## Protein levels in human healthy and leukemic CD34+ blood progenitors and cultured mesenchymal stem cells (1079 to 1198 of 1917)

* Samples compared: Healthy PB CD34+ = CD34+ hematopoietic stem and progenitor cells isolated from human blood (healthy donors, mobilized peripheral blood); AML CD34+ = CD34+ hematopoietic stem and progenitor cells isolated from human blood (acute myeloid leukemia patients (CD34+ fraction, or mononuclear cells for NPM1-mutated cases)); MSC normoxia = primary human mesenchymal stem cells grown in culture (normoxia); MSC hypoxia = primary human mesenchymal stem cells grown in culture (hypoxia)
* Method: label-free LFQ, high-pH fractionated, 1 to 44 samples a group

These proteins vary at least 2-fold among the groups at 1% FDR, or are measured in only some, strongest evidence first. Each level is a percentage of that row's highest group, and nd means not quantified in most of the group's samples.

Gene	Protein name	Healthy PB CD34+	AML CD34+	MSC normoxia	MSC hypoxia
NRDE2	Nuclear exosome regulator NRDE2	82	100	27	64
PRRC2B	Protein PRRC2B	31	23	100	70
BLVRA	Biliverdin reductase A	66	17	100	73
EIF4A1	Eukaryotic initiation factor 4A-I	31	35	86	100
GMPPA	Mannose-1-phosphate guanylyltransferase regulatory subunit alpha	36	30	93	100
OLA1	Obg-like ATPase 1	57	38	100	70
RAB3GAP1	Rab3 GTPase-activating protein catalytic subunit	36	37	100	82
PSMD3	26S proteasome non-ATPase regulatory subunit 3	45	39	100	84
HSD17B11	Estradiol 17-beta-dehydrogenase 11	82	100	27	36
BPNT2	Golgi-resident adenosine 3',5'-bisphosphate 3'-phosphatase	16	17	62	100
SAMD4B	Protein Smaug homolog 2	19	22	100	84
ERO1A	ERO1-like protein alpha	26	20	38	100
AP3M2	AP-3 complex subunit mu-2	33	25	83	100
ARID1B	AT-rich interactive domain-containing protein 1B	75	100	24	38
EIF5A/EIF5AL1/EIF5A2	Eukaryotic translation initiation factor 5A-1	45	39	84	100
VAPB	Vesicle-associated membrane protein-associated protein B/C	34	36	89	100
HSP90B1	Endoplasmin	28	34	100	96
RIPOR1	Rho family-interacting cell polarization regulator 1	52	24	97	100
CCDC32	Coiled-coil domain-containing protein 32	19	16	31	100
SFXN4	Sideroflexin-4	92	100	29	20
PAXIP1	PAX-interacting protein 1	91	100	32	38
THYN1	Thymocyte nuclear protein 1	81	100	24	35
ZC3H4	Zinc finger CCCH domain-containing protein 4	76	100	42	48
SIL1	Nucleotide exchange factor SIL1	27	19	100	89
DHX40	Probable ATP-dependent RNA helicase DHX40	68	100	38	48
PPIF	Peptidyl-prolyl cis-trans isomerase F, mitochondrial	67	100	56	17
MT-CO2	Cytochrome c oxidase subunit 2	100	79	40	16
AP2M1	AP-2 complex subunit mu	44	34	87	100
MAPRE2	Microtubule-associated protein RP/EB family member 2	90	100	27	53
UAP1L1	UDP-N-acetylhexosamine pyrophosphorylase-like protein 1	52	21	51	100
NECAP1	Adaptin ear-binding coat-associated protein 1	35	26	100	74
SP3	Transcription factor Sp3	67	100	25	51
CAPNS1	Calpain small subunit 1	35	23	79	100
FASN	Fatty acid synthase	22	18	100	53
MSH6	DNA mismatch repair protein Msh6	98	100	30	35
FEN1	Flap endonuclease 1	100	87	30	40
BCAT2	Branched-chain-amino-acid aminotransferase, mitochondrial	100	99	40	25
MPST	3-mercaptopyruvate sulfurtransferase	44	100	64	91
YARS2	Tyrosine--tRNA ligase, mitochondrial	96	100	66	23
AP1G2	AP-1 complex subunit gamma-like 2	100	96	20	20
TEFM	Transcription elongation factor, mitochondrial	100	96	nd	20
ORC3	Origin recognition complex subunit 3	91	100	42	33
DYNLRB1	Dynein light chain roadblock-type 1	30	33	100	90
DHX29	ATP-dependent RNA helicase DHX29	49	38	100	81
SUCLG1	Succinate--CoA ligase [ADP/GDP-forming] subunit alpha, mitochondrial	63	100	65	31
BCKDHB	2-oxoisovalerate dehydrogenase subunit beta, mitochondrial	88	100	43	22
CDK19	Cyclin-dependent kinase 19	47	100	31	67
ILK	Scaffold protein ILK	28	26	100	92
CHRAC1	Chromatin accessibility complex protein 1	71	100	28	34
RUNX1	Runt-related transcription factor 1	65	100	24	41
NOMO2/NOMO3	BOS complex subunit NOMO2	33	34	91	100
WRN	Bifunctional 3'-5' exonuclease/ATP-dependent helicase WRN	100	56	26	20
PSMC1	26S proteasome regulatory subunit 4	54	45	100	83
DUS1L	tRNA-dihydrouridine(16/17) synthase [NAD(P)(+)]-like	81	100	27	69
BET1	BET1 homolog	41	22	52	100
GID8	Glucose-induced degradation protein 8 homolog	26	49	100	56
WARS1	Tryptophan--tRNA ligase, cytoplasmic	47	20	100	54
RIN3	Ras and Rab interactor 3	80	100	16	38
PAN3	PAN2-PAN3 deadenylation complex subunit PAN3	100	79	24	26
PDAP1	28 kDa heat- and acid-stable phosphoprotein	62	38	100	92
RIC8A	Chaperone Ric-8A	46	36	98	100
HIBCH	3-hydroxyisobutyryl-CoA hydrolase, mitochondrial	70	100	23	38
TBC1D23	TBC1 domain family member 23	29	32	77	100
HARS1	Histidine--tRNA ligase, cytoplasmic	54	36	100	84
CTSB	Cathepsin B	27	21	81	100
TET3	Methylcytosine dioxygenase TET3	nd	16	100	44
PHGDH	D-3-phosphoglycerate dehydrogenase	45	16	90	100
FBL	rRNA 2'-O-methyltransferase fibrillarin	97	100	31	44
ARHGEF18	Rho guanine nucleotide exchange factor 18	56	100	36	41
GLG1	Golgi apparatus protein 1	20	26	81	100
EVI2B	Protein EVI2B	100	25	17	nd
BRD1	Bromodomain-containing protein 1	82	100	37	35
DYNC1I2	Cytoplasmic dynein 1 intermediate chain 2	32	30	100	86
ZNF362	Zinc finger protein 362	93	100	19	45
EEF1B2	Elongation factor 1-beta	40	33	100	96
BCL2L13	Bcl-2-like protein 13	100	83	23	19
PSMB10	Proteasome subunit beta type-10	100	99	26	22
MBD3	Methyl-CpG-binding domain protein 3	67	100	22	58
HSPD1	60 kDa heat shock protein, mitochondrial	71	100	47	37
KDM1A	Lysine-specific histone demethylase 1A	96	100	33	42
ARF4	ADP-ribosylation factor 4	37	21	100	72
KTI12	Protein KTI12 homolog	22	32	100	75
PDHB	Pyruvate dehydrogenase E1 component subunit beta, mitochondrial	86	100	39	31
SIRT3	NAD-dependent protein deacetylase sirtuin-3, mitochondrial	100	83	20	24
MYDGF	Myeloid-derived growth factor	29	28	100	70
GOLM2	Protein GOLM2	20	30	58	100
ACO1	Cytoplasmic aconitate hydratase	28	23	21	100
RPSA	Small ribosomal subunit protein uS2	53	44	94	100
CPT1A	Carnitine O-palmitoyltransferase 1, liver isoform	67	100	41	26
MAPRE3	Microtubule-associated protein RP/EB family member 3	20	nd	100	25
VEZF1	Vascular endothelial zinc finger 1	87	100	20	32
NDUFAF6	NADH dehydrogenase (ubiquinone) complex I, assembly factor 6	55	100	nd	27
ZFX	Zinc finger X-chromosomal protein	87	100	28	51
MIB1	E3 ubiquitin-protein ligase MIB1	20	23	100	75
RPL4	Large ribosomal subunit protein uL4	46	41	100	81
ZC3H11A	Zinc finger CCCH domain-containing protein 11A	85	100	35	40
MSH2	DNA mismatch repair protein Msh2	100	91	28	53
MRPL18	Large ribosomal subunit protein uL18m	70	100	80	20
MRPL1	Large ribosomal subunit protein uL1m	94	100	43	26
RNASEH2C	Ribonuclease H2 subunit C	80	100	26	54
TRIP13	Pachytene checkpoint protein 2 homolog	55	27	100	71
PARP4	Protein mono-ADP-ribosyltransferase PARP4	42	22	100	85
H4C1	Histone H4	73	100	17	57
SCAMP4	Secretory carrier-associated membrane protein 4	19	23	79	100
UIMC1	BRCA1-A complex subunit RAP80	95	100	21	53
TMEM165	Putative divalent cation/proton antiporter TMEM165	48	22	100	78
CARM1	Histone-arginine methyltransferase CARM1	44	29	100	67
PLCL2	Inactive phospholipase C-like protein 2	67	27	100	26
MVK	Mevalonate kinase	43	21	100	42
RABGGTB	Geranylgeranyl transferase type-2 subunit beta	23	17	100	31
MCM4	DNA replication licensing factor MCM4	87	100	21	41
PFDN6	Prefoldin subunit 6	39	37	100	92
NADK2	NAD kinase 2, mitochondrial	78	100	40	29
EIF2S2	Eukaryotic translation initiation factor 2 subunit 2	50	40	100	79
CCDC124	Coiled-coil domain-containing protein 124	29	34	100	63
VPS72	Vacuolar protein sorting-associated protein 72 homolog	100	97	33	35
TFB1M	Dimethyladenosine transferase 1, mitochondrial	51	100	72	22
TBC1D17	TBC1 domain family member 17	43	29	86	100
PSIP1	PC4 and SFRS1-interacting protein	100	80	24	32
VBP1	Prefoldin subunit 3	30	35	100	73